Mouse isolated glomeruli: wild-type and podocyte Thsd7a knockout mice given control or anti-THSD7A IgG

THSD7A is a podocyte membrane protein and a target antigen of autoantibodies in membranous nephropathy, an autoimmune kidney disease with immune deposits beneath podocytes and damage to the slit diaphragm. Here, membranous nephropathy was modelled by injecting rabbit antibodies against THSD7A into wild-type mice and mice lacking THSD7A only in podocytes, with control IgG as a comparison. Glomeruli were then isolated and their proteomes compared across the four groups.

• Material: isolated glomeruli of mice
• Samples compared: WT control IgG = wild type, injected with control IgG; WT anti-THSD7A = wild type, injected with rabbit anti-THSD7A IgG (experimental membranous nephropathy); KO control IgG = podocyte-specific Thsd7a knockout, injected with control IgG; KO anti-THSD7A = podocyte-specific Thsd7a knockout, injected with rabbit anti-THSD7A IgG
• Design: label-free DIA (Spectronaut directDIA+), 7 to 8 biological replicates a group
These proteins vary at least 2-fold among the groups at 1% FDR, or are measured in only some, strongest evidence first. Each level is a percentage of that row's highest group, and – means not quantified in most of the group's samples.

• Thsd7a, Thrombospondin type-1 domain-containing protein 7A [Q69ZU6]  WT control IgG = 53, WT anti-THSD7A = 100, KO control IgG = 1, KO anti-THSD7A = 1
• Tspan5, Tetraspanin-5 [P62080]  WT control IgG = 100, WT anti-THSD7A = 68, KO control IgG = 6, KO anti-THSD7A = 6
• Snta1, Alpha-1-syntrophin [Q61234]  WT control IgG = 39, WT anti-THSD7A = 30, KO control IgG = 100, KO anti-THSD7A = 90
• C7, Complement component C7 [D3YXF5]  WT control IgG = 35, WT anti-THSD7A = 100, KO control IgG = 24, KO anti-THSD7A = 21
• Aifm3, Apoptosis-inducing factor 3 [Q3TY86]  WT control IgG = 85, WT anti-THSD7A = 29, KO control IgG = 100, KO anti-THSD7A = 99
• Sntb2, Beta-2-syntrophin [Q61235]  WT control IgG = 100, WT anti-THSD7A = 64, KO control IgG = 43, KO anti-THSD7A = 41
• C9, Complement component C9 [P06683]  WT control IgG = 27, WT anti-THSD7A = 100, KO control IgG = 19, KO anti-THSD7A = 18
• Mcm5, DNA replication licensing factor MCM5 [P49718]  WT control IgG = 29, WT anti-THSD7A = 100, KO control IgG = 35, KO anti-THSD7A = 37
• Fmo1, Flavin-containing monooxygenase 1 [P50285]  WT control IgG = 100, WT anti-THSD7A = 83, KO control IgG = 31, KO anti-THSD7A = 26
• Efnb1, Ephrin-B1 [P52795]  WT control IgG = 78, WT anti-THSD7A = 30, KO control IgG = 100, KO anti-THSD7A = 97
• Tmem150c, Transmembrane protein 150C [Q8C8S3]  WT control IgG = 89, WT anti-THSD7A = 37, KO control IgG = 100, KO anti-THSD7A = 93
• C6, Complement component C6 [E9Q6D8]  WT control IgG = 32, WT anti-THSD7A = 100, KO control IgG = 28, KO anti-THSD7A = 23
• Mcm6, DNA replication licensing factor MCM6 [P97311]  WT control IgG = 29, WT anti-THSD7A = 100, KO control IgG = 37, KO anti-THSD7A = 41
• Mcm7, DNA replication licensing factor MCM7 [Q61881]  WT control IgG = 27, WT anti-THSD7A = 100, KO control IgG = 37, KO anti-THSD7A = 42
• Mcm3, DNA replication licensing factor MCM3 [P25206]  WT control IgG = 29, WT anti-THSD7A = 100, KO control IgG = 38, KO anti-THSD7A = 39
• Mcm4, DNA replication licensing factor MCM4 [P49717]  WT control IgG = 30, WT anti-THSD7A = 100, KO control IgG = 36, KO anti-THSD7A = 40
• Ldlr, Low-density lipoprotein receptor [P35951]  WT control IgG = 43, WT anti-THSD7A = 100, KO control IgG = 29, KO anti-THSD7A = 32
• Plod2, Procollagen-lysine,2-oxoglutarate 5-dioxygenase 2 [Q9R0B9]  WT control IgG = 32, WT anti-THSD7A = 100, KO control IgG = 34, KO anti-THSD7A = 34
• Sdk2, Protein sidekick-2 [Q6V4S5]  WT control IgG = 44, WT anti-THSD7A = 21, KO control IgG = 100, KO anti-THSD7A = 88
• C1qb, Complement C1q subcomponent subunit B [P14106]  WT control IgG = 18, WT anti-THSD7A = 100, KO control IgG = 9, KO anti-THSD7A = 12
• Mcm2, DNA replication licensing factor MCM2 [P97310]  WT control IgG = 29, WT anti-THSD7A = 100, KO control IgG = 39, KO anti-THSD7A = 43
• Ptprd, Receptor-type tyrosine-protein phosphatase delta [Q64487]  WT control IgG = 94, WT anti-THSD7A = 48, KO control IgG = 100, KO anti-THSD7A = 96
• Magi2, Membrane-associated guanylate kinase, WW and PDZ domain-containing protein 2 [Q9WVQ1]  WT control IgG = 94, WT anti-THSD7A = 40, KO control IgG = 100, KO anti-THSD7A = 95
• C5, Complement C5 [P06684]  WT control IgG = 39, WT anti-THSD7A = 100, KO control IgG = 36, KO anti-THSD7A = 29
• C1qc, Complement C1q subcomponent subunit C [Q02105]  WT control IgG = 21, WT anti-THSD7A = 100, KO control IgG = 9, KO anti-THSD7A = 13
• C1qa, Complement C1q subcomponent subunit A [P98086]  WT control IgG = 17, WT anti-THSD7A = 100, KO control IgG = 9, KO anti-THSD7A = 12
• Celsr2, Cadherin EGF LAG seven-pass G-type receptor 2 [Q9R0M0]  WT control IgG = 66, WT anti-THSD7A = 34, KO control IgG = 100, KO anti-THSD7A = 92
• Pals1, Protein PALS1 [Q9JLB2]  WT control IgG = 97, WT anti-THSD7A = 45, KO control IgG = 100, KO anti-THSD7A = 96
• Lypd1, Ly6/PLAUR domain-containing protein 1 [Q8BLC3]  WT control IgG = 84, WT anti-THSD7A = 27, KO control IgG = 87, KO anti-THSD7A = 100
• Adam10, Disintegrin and metalloproteinase domain-containing protein 10 [O35598]  WT control IgG = 100, WT anti-THSD7A = 75, KO control IgG = 45, KO anti-THSD7A = 45
• Cdk1, Cyclin-dependent kinase 1 [P11440]  WT control IgG = 19, WT anti-THSD7A = 100, KO control IgG = 29, KO anti-THSD7A = 32
• Igkv8-21, Immunoglobulin kappa variable 8-21 [A0A140T8P7]  WT control IgG = 31, WT anti-THSD7A = 100, KO control IgG = 22, KO anti-THSD7A = 21
• Ighg3, Ig gamma-3 chain C region [P03987]  WT control IgG = 16, WT anti-THSD7A = 100, KO control IgG = 12, KO anti-THSD7A = 12
• Prc1, Protein regulator of cytokinesis 1 [Q99K43]  WT control IgG = 24, WT anti-THSD7A = 100, KO control IgG = 16, KO anti-THSD7A = 17
• Gna12, Guanine nucleotide-binding protein subunit alpha-12 [P27600]  WT control IgG = 100, WT anti-THSD7A = 46, KO control IgG = 98, KO anti-THSD7A = 92
• Neo1, Neogenin [P97798]  WT control IgG = 84, WT anti-THSD7A = 44, KO control IgG = 100, KO anti-THSD7A = 98
• Srgap1, SLIT-ROBO Rho GTPase-activating protein 1 [Q91Z69]  WT control IgG = 94, WT anti-THSD7A = 48, KO control IgG = 100, KO anti-THSD7A = 97
• Crb2, Protein crumbs homolog 2 [Q80YA8]  WT control IgG = 96, WT anti-THSD7A = 48, KO control IgG = 100, KO anti-THSD7A = 92
• Rhpn1, Rhophilin-1 [Q61085]  WT control IgG = 87, WT anti-THSD7A = 46, KO control IgG = 97, KO anti-THSD7A = 100
• Tyro3, Tyrosine-protein kinase receptor TYRO3 [P55144]  WT control IgG = 68, WT anti-THSD7A = 34, KO control IgG = 100, KO anti-THSD7A = 80
• Fmo4, Dimethylaniline monooxygenase [N-oxide-forming] 4 [Q8VHG0]  WT control IgG = 93, WT anti-THSD7A = 100, KO control IgG = 19, KO anti-THSD7A = –
• Iqgap2, Ras GTPase-activating-like protein IQGAP2 [Q3UQ44]  WT control IgG = 88, WT anti-THSD7A = 47, KO control IgG = 100, KO anti-THSD7A = 92
• Lrrc58, Leucine-rich repeat-containing protein 58 [Q3UGP9]  WT control IgG = 100, WT anti-THSD7A = 33, KO control IgG = 82, KO anti-THSD7A = 99
• Sparc, SPARC [P07214]  WT control IgG = 54, WT anti-THSD7A = 100, KO control IgG = 51, KO anti-THSD7A = 49
• H60b, Histocompatibility antigen 60b [B1B212]  WT control IgG = 89, WT anti-THSD7A = 32, KO control IgG = 100, KO anti-THSD7A = 76
• C1ra, Complement C1r-A subcomponent [Q8CG16]  WT control IgG = 36, WT anti-THSD7A = 100, KO control IgG = 22, KO anti-THSD7A = 23
• Igkc, Immunoglobulin kappa constant [P01837]  WT control IgG = 36, WT anti-THSD7A = 100, KO control IgG = 26, KO anti-THSD7A = 25
• Tpbg, Trophoblast glycoprotein [Q9Z0L0]  WT control IgG = 50, WT anti-THSD7A = 100, KO control IgG = 39, KO anti-THSD7A = 38
• Smo, Protein smoothened [P56726]  WT control IgG = 70, WT anti-THSD7A = 29, KO control IgG = 92, KO anti-THSD7A = 100
• Ddn, Dendrin [Q80TS7]  WT control IgG = 84, WT anti-THSD7A = 42, KO control IgG = 80, KO anti-THSD7A = 100
• Anln, Anillin [Q8K298]  WT control IgG = 18, WT anti-THSD7A = 100, KO control IgG = 28, KO anti-THSD7A = 35
• Iglc1, Ig lambda-1 chain C region [P01843]  WT control IgG = 35, WT anti-THSD7A = 100, KO control IgG = 23, KO anti-THSD7A = 23
• Ncapg, Non-SMC condensin I complex, subunit G [E9PWG6]  WT control IgG = –, WT anti-THSD7A = 100, KO control IgG = –, KO anti-THSD7A = 23
• Lig1, DNA ligase 1 [P37913]  WT control IgG = 48, WT anti-THSD7A = 100, KO control IgG = 49, KO anti-THSD7A = 49
• Igkv6-15, Immunoglobulin kappa variable 6-15 [A0A140T8M5]  WT control IgG = 28, WT anti-THSD7A = 100, KO control IgG = 15, KO anti-THSD7A = 16
• F3, Tissue factor [P20352]  WT control IgG = 54, WT anti-THSD7A = 100, KO control IgG = 50, KO anti-THSD7A = 49
• Astn2, Astrotactin-2 [Q80Z10]  WT control IgG = 49, WT anti-THSD7A = 43, KO control IgG = 100, KO anti-THSD7A = 89
• Slc37a2, Glucose-6-phosphate exchanger SLC37A2 [Q9WU81]  WT control IgG = 53, WT anti-THSD7A = 33, KO control IgG = 100, KO anti-THSD7A = 70
• Iglv1, Ig lambda-1 chain V region [P01723]  WT control IgG = 52, WT anti-THSD7A = 100, KO control IgG = 28, KO anti-THSD7A = 32
• P01756, Ig heavy chain V region MOPC 104E  WT control IgG = 40, WT anti-THSD7A = 100, KO control IgG = 25, KO anti-THSD7A = 24
• Ednrb, Endothelin receptor type B [P48302]  WT control IgG = 43, WT anti-THSD7A = 100, KO control IgG = 45, KO anti-THSD7A = 46
• Cd55, Complement decay-accelerating factor, GPI-anchored [Q61475]  WT control IgG = 100, WT anti-THSD7A = 40, KO control IgG = 89, KO anti-THSD7A = 86
• Angptl3, Angiopoietin-related protein 3 [Q9R182]  WT control IgG = 100, WT anti-THSD7A = 37, KO control IgG = 98, KO anti-THSD7A = 43
• P18528, Ig heavy chain V region 6.96  WT control IgG = 35, WT anti-THSD7A = 100, KO control IgG = 27, KO anti-THSD7A = 24
• P01631, Ig kappa chain V-II region 26-10  WT control IgG = 45, WT anti-THSD7A = 100, KO control IgG = 26, KO anti-THSD7A = 30
• Spns2, Sphingosine-1-phosphate transporter SPNS2 [Q91VM4]  WT control IgG = 84, WT anti-THSD7A = 44, KO control IgG = 100, KO anti-THSD7A = 99
• Mki67, Proliferation marker protein Ki-67 [E9PVX6]  WT control IgG = 24, WT anti-THSD7A = 100, KO control IgG = 34, KO anti-THSD7A = 43
• Igkv3-7, Immunoglobulin kappa variable 3-7 [A0A075B5N9]  WT control IgG = 23, WT anti-THSD7A = 100, KO control IgG = 32, KO anti-THSD7A = 21
• Igkv6-13, Immunoglobulin kappa variable 6-13 [A0A075B5N7]  WT control IgG = 33, WT anti-THSD7A = 100, KO control IgG = 28, KO anti-THSD7A = 26
• Igsf8, Immunoglobulin superfamily member 8 [Q8R366]  WT control IgG = 72, WT anti-THSD7A = 47, KO control IgG = 95, KO anti-THSD7A = 100
• Slc25a28, Mitoferrin-2 [Q8R0Z5]  WT control IgG = –, WT anti-THSD7A = 100, KO control IgG = 33, KO anti-THSD7A = 35
• Tagln, Transgelin [P37804]  WT control IgG = 40, WT anti-THSD7A = 100, KO control IgG = 51, KO anti-THSD7A = 62
• Kirrel2, Kin of IRRE-like protein 2 [Q7TSU7]  WT control IgG = 59, WT anti-THSD7A = 100, KO control IgG = 60, KO anti-THSD7A = 45
• Sgip1, SH3-containing GRB2-like protein 3-interacting protein 1 [Q8VD37]  WT control IgG = 96, WT anti-THSD7A = 47, KO control IgG = 100, KO anti-THSD7A = 93
• Oit3, Oncoprotein-induced transcript 3 protein [Q8R4V5]  WT control IgG = 53, WT anti-THSD7A = 100, KO control IgG = 49, KO anti-THSD7A = 31
• C1s1, Complement C1s-1 subcomponent [Q8CG14]  WT control IgG = 58, WT anti-THSD7A = 100, KO control IgG = 41, KO anti-THSD7A = 42
• Cntfr, Ciliary neurotrophic factor receptor subunit alpha [O88507]  WT control IgG = 100, WT anti-THSD7A = 42, KO control IgG = 95, KO anti-THSD7A = 87
• Serping1, Plasma protease C1 inhibitor [P97290]  WT control IgG = 63, WT anti-THSD7A = 100, KO control IgG = 38, KO anti-THSD7A = 37
• Dynll2, Dynein light chain 2, cytoplasmic [Q9D0M5]  WT control IgG = 89, WT anti-THSD7A = 49, KO control IgG = 100, KO anti-THSD7A = 98
• C8b, Complement component C8 beta chain [Q8BH35]  WT control IgG = 60, WT anti-THSD7A = 100, KO control IgG = 49, KO anti-THSD7A = 53
• Top2a, DNA topoisomerase 2-alpha [Q01320]  WT control IgG = 50, WT anti-THSD7A = 100, KO control IgG = 49, KO anti-THSD7A = 49
• Acp3, Prostatic acid phosphatase [Q8CE08]  WT control IgG = 48, WT anti-THSD7A = 100, KO control IgG = 53, KO anti-THSD7A = 45
• Ccdc85c, Coiled-coil domain-containing protein 85C [E9Q6B2]  WT control IgG = 87, WT anti-THSD7A = 44, KO control IgG = 100, KO anti-THSD7A = 91
• Ighv6-6, Immunoglobulin heavy variable 6-6 [A0A075B5T3]  WT control IgG = 63, WT anti-THSD7A = 100, KO control IgG = 37, KO anti-THSD7A = 30
• Cldn1, Claudin-1 [O88551]  WT control IgG = 46, WT anti-THSD7A = 100, KO control IgG = 34, KO anti-THSD7A = 30
• Ighg2b, Immunoglobulin heavy constant gamma 2B [P01867]  WT control IgG = 41, WT anti-THSD7A = 100, KO control IgG = 61, KO anti-THSD7A = 36
• Psat1, Phosphoserine aminotransferase [Q99K85]  WT control IgG = 49, WT anti-THSD7A = 100, KO control IgG = 56, KO anti-THSD7A = 54
• Ighv1-15, Immunoglobulin heavy variable 1-15 [A0A0A6YXA5]  WT control IgG = 43, WT anti-THSD7A = 100, KO control IgG = 31, KO anti-THSD7A = 30
• Tacstd2, Tumor-associated calcium signal transducer 2 [Q8BGV3]  WT control IgG = 49, WT anti-THSD7A = 100, KO control IgG = 64, KO anti-THSD7A = 47
• Cfhr2, Complement factor H-related 2 [A0A668KLU9]  WT control IgG = 58, WT anti-THSD7A = 100, KO control IgG = 55, KO anti-THSD7A = 46
• Pde4d, 3',5'-cyclic-AMP phosphodiesterase 4D [Q01063]  WT control IgG = 64, WT anti-THSD7A = 100, KO control IgG = 41, KO anti-THSD7A = 62
• Minpp1, Multiple inositol polyphosphate phosphatase 1 [Q9Z2L6]  WT control IgG = 68, WT anti-THSD7A = 100, KO control IgG = 49, KO anti-THSD7A = 67
• Lsr, Lipolysis-stimulated lipoprotein receptor [Q99KG5]  WT control IgG = 66, WT anti-THSD7A = 48, KO control IgG = 100, KO anti-THSD7A = 90
• Arnt2, Aryl hydrocarbon receptor nuclear translocator 2 [Q61324]  WT control IgG = 85, WT anti-THSD7A = 34, KO control IgG = 100, KO anti-THSD7A = 62
• P01654, Ig kappa chain V-III region PC 2880/PC 1229  WT control IgG = 60, WT anti-THSD7A = 100, KO control IgG = 48, KO anti-THSD7A = 40
• P01787, Ig heavy chain V regions TEPC 15/S107/HPCM1/HPCM2/HPCM3  WT control IgG = 66, WT anti-THSD7A = 100, KO control IgG = 60, KO anti-THSD7A = 38
• Ighm, Immunoglobulin heavy constant mu [P01872]  WT control IgG = 83, WT anti-THSD7A = 100, KO control IgG = 46, KO anti-THSD7A = 47
• Cbx2, Chromobox protein homolog 2 [P30658]  WT control IgG = 48, WT anti-THSD7A = 100, KO control IgG = 59, KO anti-THSD7A = 51
• Cntf, Ciliary neurotrophic factor [P51642]  WT control IgG = 43, WT anti-THSD7A = 100, KO control IgG = 44, KO anti-THSD7A = 41
• Tmem178a, Transmembrane protein 178A [Q9CZ16]  WT control IgG = 100, WT anti-THSD7A = 46, KO control IgG = 78, KO anti-THSD7A = 59
• Prr15, Proline-rich protein 15 [Q9D1T5]  WT control IgG = 75, WT anti-THSD7A = 47, KO control IgG = 91, KO anti-THSD7A = 100
• Gdf10, Growth/differentiation factor 10 [P97737]  WT control IgG = 93, WT anti-THSD7A = 46, KO control IgG = 100, KO anti-THSD7A = 100
• Cd5l, CD5 antigen-like [Q9QWK4]  WT control IgG = 84, WT anti-THSD7A = 100, KO control IgG = 49, KO anti-THSD7A = 52
• Igkv8-28, Immunoglobulin kappa variable 8-28 [A0A075B5N3]  WT control IgG = 66, WT anti-THSD7A = 100, KO control IgG = 46, KO anti-THSD7A = 51
• Fosl2, Fos-related antigen 2 [P47930]  WT control IgG = 46, WT anti-THSD7A = 100, KO control IgG = 52, KO anti-THSD7A = 52
• Ezh2, Histone-lysine N-methyltransferase EZH2 [Q61188]  WT control IgG = 59, WT anti-THSD7A = 100, KO control IgG = 45, KO anti-THSD7A = 57
• Jchain, Immunoglobulin J chain [P01592]  WT control IgG = 64, WT anti-THSD7A = 100, KO control IgG = 42, KO anti-THSD7A = 41
• Itgam, Integrin alpha-M [P05555]  WT control IgG = 94, WT anti-THSD7A = 51, KO control IgG = 100, KO anti-THSD7A = 47
• Tmem26, Transmembrane protein 26 [Q3UP23]  WT control IgG = 88, WT anti-THSD7A = 50, KO control IgG = 66, KO anti-THSD7A = 100
• Pdlim3, PDZ and LIM domain protein 3 [O70209]  WT control IgG = 49, WT anti-THSD7A = 68, KO control IgG = 71, KO anti-THSD7A = 100

THSD7A is close to the detection floor in both knockout groups and highest in antibody-treated wild-type glomeruli, while the knockouts show lower tetraspanin-5 and beta-2-syntrophin and higher alpha-1-syntrophin. Complement components (C1q chains, C5, C6, C7, C9) peak in antibody-treated wild-type glomeruli, which fits immune-complex deposition, and the DNA replication licensing proteins MCM2–MCM7 rise there as well. Podocyte proteins such as sidekick-2, MAGI2 and ephrin-B1 are lowest in the same group.